== Escherichia coli K-12 MG1655 proteome across fur and ryhB deletions with and without oxygen (rows 1–381 of 762) ==

The commensal laboratory strain E. coli K-12 MG1655 and mutants lacking the iron regulator Fur, the small RNA RyhB, or both were grown in MOPS glucose minimal medium with sufficient iron, either anaerobically or aerobically. Fur represses iron-uptake genes such as the enterobactin siderophore system when iron is replete, and it also represses ryhB. When RyhB is made, it lowers the levels of many non-essential iron-containing enzymes, which spares iron for essential uses.

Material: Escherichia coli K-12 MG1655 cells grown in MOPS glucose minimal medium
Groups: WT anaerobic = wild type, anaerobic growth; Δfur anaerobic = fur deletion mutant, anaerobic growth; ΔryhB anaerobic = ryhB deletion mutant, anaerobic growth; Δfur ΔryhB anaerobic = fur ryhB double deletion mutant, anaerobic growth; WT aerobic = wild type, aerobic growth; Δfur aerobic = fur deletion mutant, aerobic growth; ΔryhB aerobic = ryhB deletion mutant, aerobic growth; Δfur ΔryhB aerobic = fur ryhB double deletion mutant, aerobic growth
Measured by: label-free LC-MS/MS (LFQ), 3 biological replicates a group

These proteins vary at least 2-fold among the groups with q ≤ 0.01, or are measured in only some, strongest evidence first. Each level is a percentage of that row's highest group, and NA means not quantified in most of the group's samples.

gene	WT anaerobic	Δfur anaerobic	ΔryhB anaerobic	Δfur ΔryhB anaerobic	WT aerobic	Δfur aerobic	ΔryhB aerobic	Δfur ΔryhB aerobic
entE	<1	52	<1	60	2	100	2	95
fiu	<1	12	<1	13	<1	79	1	100
fur	89	NA	91	NA	100	<1	91	<1
ynfF	100	<1	98	85	<1	<1	<1	<1
fes	<1	27	<1	26	<1	100	<1	81
fepA	<1	84	<1	69	<1	100	<1	82
narG	99	11	100	71	2	<1	2	<1
narH	100	15	96	73	3	<1	2	1
nrdE	<1	52	<1	54	<1	100	2	90
entB	<1	86	<1	79	2	100	3	94
yncE	<1	100	<1	11	5	75	3	16
dmsA	89	1	100	88	<1	<1	<1	<1
exbD	<1	91	<1	100	8	76	11	66
fepC	<1	75	<1	82	2	100	3	87
entC	<1	54	<1	55	1	92	2	100
entA	2	58	<1	55	2	90	6	100
feoB	1	91	1	100	1	4	1	4
fumA	11	1	11	8	91	8	100	94
fecR	NA	61	<1	46	<1	100	<1	54
efeO	1	37	1	27	18	100	20	82
tonB	1	70	1	71	9	100	11	66
pqqL	<1	100	<1	35	3	39	2	33
hybO	92	2	100	68	<1	<1	<1	<1
ybiX	<1	7	<1	7	2	100	2	98
nikA	75	57	84	100	<1	<1	<1	1
ynfG	100	3	89	83	<1	<1	<1	<1
hyaB	100	9	98	41	<1	<1	<1	<1
entH	<1	13	<1	11	1	100	2	92
bioD2	93	99	99	100	3	<1	1	2
feoA	<1	88	1	100	<1	1	<1	1
cirA	<1	31	<1	4	<1	100	<1	22
entF	<1	76	<1	57	2	100	2	92
cusF	39	55	46	100	<1	2	<1	<1
fepB	<1	56	<1	100	3	39	4	53
cyoB	1	2	<1	3	26	57	24	100
hypB	100	10	100	94	8	<1	7	6
frdA	93	21	100	98	14	3	14	13
sdhB	19	3	17	17	99	11	92	100
frdB	89	21	89	100	9	2	10	10
pepE	100	73	92	89	6	3	6	7
yddB	<1	100	<1	15	<1	13	<1	12
ydiE	NA	59	NA	56	<1	90	1	100
sdhA	19	4	19	18	95	12	90	100
fecA	<1	50	<1	100	<1	5	NA	18
sodB	35	2	52	59	77	NA	100	88
ansB	75	46	85	100	4	3	4	5
ydjY	97	89	100	99	3	1	4	4
exbB	2	93	2	100	12	70	19	69
fecB	<1	47	<1	100	NA	3	NA	25
hybA	100	3	99	59	NA	NA	<1	NA
cusB	28	82	22	100	<1	<1	<1	<1
ydfZ	96	88	100	75	3	1	2	2
ynjE	97	69	100	93	6	4	7	6
ybdZ	NA	93	NA	100	1	61	2	80
acnB	22	7	20	22	89	27	92	100
trhO	<1	<1	<1	<1	63	100	78	41
patA	1	3	<1	2	76	78	79	100
puuC	<1	<1	<1	2	100	11	64	75
puuD	2	2	3	3	76	14	70	100
ycdI	NA	<1	NA	NA	100	73	91	72
ubiU	100	23	56	39	<1	NA	<1	<1
sodA	2	6	3	7	42	44	40	100
yjiM	100	32	100	64	2	2	<1	<1
cusA	71	96	59	100	2	1	<1	<1
oppD	95	45	100	83	11	4	12	9
nirD	90	30	100	100	2	NA	NA	<1
fhuA	2	100	1	86	20	87	29	73
glxR	20	<1	49	100	2	<1	24	14
ubiT	86	89	90	100	5	2	5	3
mdtF	88	53	100	53	9	14	8	6
oppC	97	41	100	87	26	8	27	18
moaA	3	<1	3	<1	3	80	7	100
ndk	14	11	13	12	92	70	88	100
dps	100	7	91	6	23	7	18	7
nirB	89	43	84	100	3	1	<1	<1
sufB	7	11	7	22	10	48	12	100
yciG	4	5	6	5	87	57	100	68
iscR	10	9	3	4	42	100	66	71
sufE	1	<1	2	18	2	88	9	100
dppD	96	16	97	100	53	9	59	53
gldA	81	100	88	95	7	6	6	6
nikE	33	27	69	100	NA	NA	<1	1
napA	77	32	93	100	31	2	21	16
adhE	92	93	91	100	17	18	16	15
prpC	75	1	83	100	28	6	35	50
prpB	44	2	73	98	34	<1	56	100
tsuB	<1	<1	<1	NA	37	64	40	100
mdtE	89	57	100	51	13	17	11	8
nrdD	63	90	57	100	7	6	6	6
dppF	92	12	92	100	51	8	52	57
dmsB	67	2	90	100	1	2	<1	<1
sufC	10	20	10	32	14	67	16	100
fhuC	2	100	3	94	22	86	26	64
gpmA	13	100	11	89	33	97	31	86
sucC	14	15	14	15	88	51	86	100
ydiJ	100	19	99	98	85	15	87	85
oppF	97	44	100	85	24	8	25	18
yjjI	94	77	100	97	<1	2	1	5
iscU	24	11	25	29	70	20	84	100
mqo	<1	<1	<1	1	12	100	15	34
nuoG	69	14	67	63	100	20	98	91
pepT	93	96	93	100	17	20	17	16
nrdG	73	97	52	100	3	3	4	3
sufD	10	18	10	33	10	53	14	100
iscS	31	11	30	34	79	22	78	100
feoC	NA	100	NA	68	3	8	<1	8
nuoC	65	17	64	66	99	20	100	100
nrdF	2	29	3	47	12	100	2	73
nuoF	52	16	54	52	99	25	100	96
yfgL	88	52	100	71	1	4	1	1
ybiU	6	8	3	4	96	90	100	58
aspA	96	68	88	100	17	13	18	19
fhuE	1	100	1	28	6	82	1	51
cspG	100	28	55	100	3	4	8	14
hypE	92	48	100	100	24	12	19	16
sufS	14	26	15	35	14	89	17	100
gcl	75	NA	97	100	18	2	20	31
pal	58	100	57	71	12	14	8	6
pflB	100	99	89	99	22	24	20	23
appC	80	6	100	30	NA	<1	2	NA
dgcM	23	5	19	5	97	70	100	93
hypD	98	27	88	100	5	NA	8	2
pta	95	93	95	100	22	31	22	24
fumC	17	9	17	17	54	46	65	100
prpD	71	18	79	100	40	5	55	76
hybC	90	21	100	60	7	2	7	6
sucA	21	17	20	21	97	52	88	100
msrB	18	9	19	29	77	32	100	90
sucD	16	17	18	17	90	50	90	100
pflA	98	28	100	96	54	16	51	56
mepH	79	65	100	64	17	7	18	9
icd	25	25	24	20	95	100	97	90
katG	48	32	43	100	18	12	21	25
yqjI	25	16	25	100	11	16	11	22
ackA	96	100	99	99	18	29	19	21
nrdA	22	31	22	32	100	86	97	83
ycbJ	47	100	52	72	3	4	3	5
ydbK	41	16	43	46	48	19	51	100
rpoS	24	17	14	7	79	86	100	87
sdhD	3	<1	12	3	87	<1	16	100
nrdH	NA	23	NA	25	2	100	NA	85
ygiQ	100	13	80	97	66	9	66	59
cspI	41	20	34	100	NA	NA	<1	3
cspB	93	6	100	90	<1	NA	2	NA
selO	9	9	1	5	63	100	53	91
yebF	15	10	13	8	100	62	100	90
yebV	20	11	22	9	85	83	88	100
yqjH	4	39	6	100	8	22	7	37
pykA	97	95	100	98	27	24	27	25
cydA	77	56	100	97	24	16	23	35
metH	57	24	51	38	99	50	100	88
modF	21	44	23	27	70	100	67	74
hscA	48	18	47	54	85	30	81	100
narK	100	90	42	53	4	3	NA	NA
lpdA	31	27	31	28	97	82	93	100
proP	23	29	22	19	99	100	99	95
gadB	93	93	100	73	23	35	24	20
ylaC	7	7	4	5	79	100	100	68
c0335	38	NA	68	100	<1	24	6	4
yceI	16	21	14	14	70	100	81	69
crl	18	16	18	16	93	78	95	100
oppB	78	39	100	74	6	2	12	6
lrhA	57	100	56	59	18	16	16	12
nuoE	54	17	65	53	100	23	84	100
nuoB	70	18	64	60	100	20	95	85
can	10	29	10	22	71	100	73	72
c2155	100	72	87	82	19	20	21	21
miaB	76	28	75	70	100	28	95	96
sucB	27	22	24	25	100	54	85	98
puuR	14	15	15	12	88	46	100	84
ycaO	23	23	24	26	89	71	93	100
cusR	71	100	69	92	21	23	19	20
yqhD	87	100	96	97	23	24	26	24
yfcZ	72	82	79	100	16	17	11	18
sbp	20	12	18	14	53	100	69	52
betB	6	7	11	5	100	90	88	81
ydhF	59	53	100	38	4	1	NA	9
yggS	38	74	41	100	8	13	7	11
aceE	41	38	38	31	86	100	87	81
gadC	78	100	89	69	16	26	20	16
yiaG	23	6	21	11	85	65	70	100
nuoI	62	17	59	52	100	18	88	83
rcnR	33	88	26	100	16	34	10	28
folE	21	37	20	29	60	100	58	85
garD	39	23	82	100	7	18	8	7
cyoA	7	7	4	10	35	95	41	100
mdh	29	24	26	27	92	85	94	100
aceF	39	37	38	31	89	100	87	81
ymgD	71	47	69	100	19	12	17	17
kgtP	6	4	5	5	100	58	91	64
katE	53	22	49	39	100	54	98	100
aldB	91	62	100	95	26	22	32	34
glnK	26	23	20	28	89	65	100	78
glpE	3	10	4	4	67	100	93	74
narJ	100	2	93	89	2	NA	7	21
c4771	24	27	23	21	100	98	98	79
hcxB	14	17	18	8	100	88	87	69
arnB	44	60	38	100	23	17	21	29
yhbW	15	21	21	14	77	83	88	100
slp	85	65	100	63	29	32	29	22
puuB	4	NA	NA	NA	100	18	79	74
oppA	95	81	97	100	39	28	44	33
puuA	1	13	3	9	56	10	100	48
ytfQ	77	77	84	100	21	22	23	30
yhjS	2	3	2	3	100	35	13	18
uspG	93	97	100	100	22	24	22	25
cusS	64	100	69	92	21	21	19	18
fruB	54	72	67	100	17	21	21	20
gadA	95	99	100	65	20	29	24	24
lsrF	100	70	84	73	12	25	12	32
folX	21	23	22	20	98	80	100	86
nuoA	85	24	82	76	100	19	97	81
pfkA	90	100	88	98	27	31	28	26
astD	77	91	80	100	15	22	8	23
yheV	14	18	17	15	83	72	82	100
borD	42	49	41	100	9	10	26	9
rnhA	12	17	21	26	100	88	86	94
ndh	26	31	31	28	86	100	83	73
ddpA	10	9	14	13	77	19	100	56
menI	100	30	82	75	70	21	68	64
murQ	100	64	87	71	5	5	16	25
spy	29	91	33	100	19	59	23	57
gltB	93	34	92	79	100	35	99	90
ftnA	100	31	98	28	27	19	20	21
bioB	60	25	62	59	100	37	96	99
pdxJ	68	94	100	71	14	17	16	19
appA	80	32	100	41	13	16	12	12
trxC	31	25	28	30	100	83	89	100
nudE	34	37	33	28	94	98	100	93
yhhA	85	100	91	89	22	32	23	31
gcd	24	38	28	24	64	100	60	72
aegA	100	11	80	81	2	2	2	7
yddA	NA	100	NA	24	35	30	1	22
yhjL	100	57	92	92	10	18	10	11
manZ	63	75	74	100	13	16	20	24
bfr	18	14	31	100	30	17	40	69
ppsA	35	38	36	35	100	84	99	97
rfbB	55	32	56	54	96	49	81	100
bioA	17	50	19	18	25	100	23	33
yjbJ	59	53	92	100	15	15	24	23
ybhF	40	79	100	72	11	10	22	14
pepB	64	28	66	67	94	44	98	100
tnaA	66	84	67	100	15	22	19	25
yfeX	89	81	90	100	44	33	38	41
fruA	91	89	94	100	31	29	29	33
grxD	62	28	72	73	95	31	94	100
moaC	48	37	46	45	27	100	28	86
hybD	63	36	64	100	4	8	NA	7
fbaB	73	96	55	100	14	28	19	44
manX	95	68	96	100	45	32	48	46
ynjB	100	70	82	69	16	18	19	16
cysI	98	37	97	100	91	37	89	87
iscA	31	10	37	46	73	43	79	100
yjdN	47	100	73	87	14	33	16	18
cydB	48	56	100	66	7	11	10	19
yacK	43	17	38	39	62	31	66	100
ydcH	74	40	100	86	20	6	11	11
sthA	22	23	27	26	82	72	80	100
cutA	17	21	5	19	88	100	63	67
livJ	34	40	31	42	91	100	95	89
gltD	100	43	95	81	95	37	99	87
zntA	29	100	33	84	20	71	22	61
clpB	94	92	100	90	46	45	44	41
livM	10	19	14	15	81	86	88	100
rfbD	29	14	15	24	94	26	100	92
gatZ	100	66	86	82	48	23	55	48
modA	34	26	31	38	84	100	93	90
tgt	45	36	43	40	98	85	100	94
hypF	100	81	93	86	11	11	17	11
mrp	88	35	100	100	69	24	82	71
tsaC	29	17	20	14	83	63	94	100
glnP	80	82	88	100	16	19	32	25
pgk	95	100	93	99	42	41	40	37
ilvB	51	25	48	47	79	54	91	100
aaaT	61	39	100	91	23	12	66	51
rnlA	100	88	93	80	36	14	32	26
fabA	93	93	91	100	33	31	28	41
mlaC	5	40	7	100	6	28	13	8
yfiA	81	66	85	100	44	25	34	36
napC	100	26	95	81	11	NA	13	16
yacL	77	53	100	28	11	11	12	10
gatA	97	69	100	87	39	23	50	34
moaB	38	40	34	35	29	100	28	77
hha	37	27	37	43	83	80	78	100
glnQ	100	76	98	96	39	34	35	40
fldA	11	100	23	71	20	32	11	12
glk	86	78	93	100	39	36	41	37
hyaF	87	7	100	31	NA	NA	NA	NA
yobA	30	29	27	22	100	97	89	87
lipA	64	30	58	59	68	42	69	100
uspD	66	100	80	89	28	47	26	26
proV	25	29	19	11	74	100	94	89
gatC	100	40	43	60	18	7	31	26
yjbR	90	100	94	92	37	46	35	36
yjiL	89	36	100	95	NA	NA	8	NA
hemN	100	39	96	90	72	30	76	69
yjdI	33	4	87	100	55	29	51	67
ravA	89	97	96	100	38	37	39	33
yajR	14	11	6	17	90	77	34	100
treB	88	39	100	90	12	11	18	12
uxaB	100	76	74	75	11	23	14	18
grcA	63	71	57	60	100	23	53	60
yhbS	86	100	89	87	32	33	35	34
araF	78	58	100	98	18	10	29	38
ggt	41	33	34	30	78	100	84	84
rsd	30	32	27	26	83	97	100	83
gatY	100	77	96	94	40	31	43	45
bcsG	27	26	23	22	77	87	93	100
ribB	79	82	74	100	32	29	35	33
iscX	48	15	47	50	73	26	55	100
metE	40	46	38	40	81	92	80	100
yhjN	8	15	16	15	78	75	100	77
rlhA	85	66	78	100	60	32	62	75
glnH	99	67	99	100	39	38	41	39
ais	41	91	38	100	20	29	26	26
dinI	28	23	28	34	47	83	49	100
glgS	96	NA	100	57	20	10	23	15
yniA	81	88	92	100	29	40	35	30
holC	11	21	7	8	76	82	100	63
fucO	80	75	88	100	17	17	23	26
putP	22	23	20	18	56	100	82	57
hdeB	100	99	91	81	44	53	40	36
tatE	92	100	89	82	29	31	32	22
aidB	92	87	100	79	40	41	34	35
yigI	10	8	8	7	74	74	100	75
yhjO	5	20	14	100	7	17	35	3
hchA	74	96	78	100	24	57	36	39
yibF	37	43	36	38	85	100	91	100
ppc	100	48	92	81	74	44	72	68
gatD	97	62	82	100	57	10	49	41
hyi	68	16	100	72	8	8	17	17
gltP	80	38	60	100	21	12	16	21
c0933	NA	NA	2	NA	NA	9	100	NA
treF	29	13	56	30	54	100	64	69
ydcJ	60	100	60	95	16	17	15	29
tsuA	29	30	26	20	37	100	46	77
hmp	63	29	56	40	100	79	97	78
aldA	42	32	43	49	93	57	100	94
fdx	42	9	39	44	89	32	100	97
erpA	62	25	58	67	93	47	100	94
cpdA	44	100	57	54	34	78	32	39
yfcE	29	48	36	38	58	100	60	73
rmf	22	54	27	11	48	100	43	71
yggX	87	100	88	83	34	43	28	42
moaE	35	28	33	30	28	100	34	76
map	38	83	40	83	68	95	68	100
dauA	60	100	77	74	24	33	29	25
cysE	64	27	62	71	94	32	100	90
amn	46	50	44	40	85	100	86	83
ygiN	94	95	100	81	28	38	26	23
ybhG	58	100	85	81	25	21	25	22
narP	87	45	75	100	25	16	24	24
frmA	83	100	90	96	42	38	49	43
rsxC	45	34	39	36	90	90	100	94
gltA	44	38	42	49	96	77	89	100
yegD	38	34	41	42	82	68	71	100
lsrB	86	56	100	92	14	20	24	32
c1192	9	15	100	4	47	36	78	60
ybhR	65	90	100	96	24	23	26	28
nanA2	58	100	72	29	15	18	13	9
tmaR	92	93	86	100	39	50	44	34
ydfK	55	25	44	100	35	5	10	15
ccmE	97	57	96	100	31	25	23	35
lasT	50	33	47	35	97	66	100	89
iroC	100	58	88	100	10	14	11	13
paaX	25	13	26	NA	59	31	100	79
yecH	74	94	72	100	13	NA	NA	NA
dapB	82	64	83	100	31	44	35	48
uspE	94	100	99	93	43	53	40	46
nrdI	35	35	31	12	90	63	22	100
fruK	81	79	77	100	39	35	42	38
inaA	19	24	14	38	25	49	52	100
ycgB	45	22	42	34	83	93	84	100
mdtA	28	73	35	73	51	100	54	97
tpx	38	35	37	36	97	99	100	95
ychN	93	92	98	100	12	63	42	28
lpxC	56	44	58	31	99	72	100	74
acrD	87	100	82	41	11	10	9	14
hisQ	39	47	8	30	81	87	96	100
hexR	100	60	94	93	63	30	67	61
gabT	37	33	44	43	89	72	100	83

Enterobactin synthesis proteins (EntA, EntB, EntC, EntE, EntH, Fes), the siderophore receptors FepA and Fiu, and the TonB–ExbD energy transducer are near zero wherever Fur is present and raised in all fur-deleted groups, under both oxygen conditions. The ferrous iron transporter FeoAB rises only in the anaerobic fur mutants. Iron-containing enzymes show the RyhB iron-sparing pattern: nitrate reductase, DMSO reductase and hydrogenase subunits in anaerobic cells, and the TCA-cycle fumarase FumA in aerobic cells, drop in the fur mutant but recover, largely or partly (hydrogenase-1 HyaB), when ryhB is also deleted.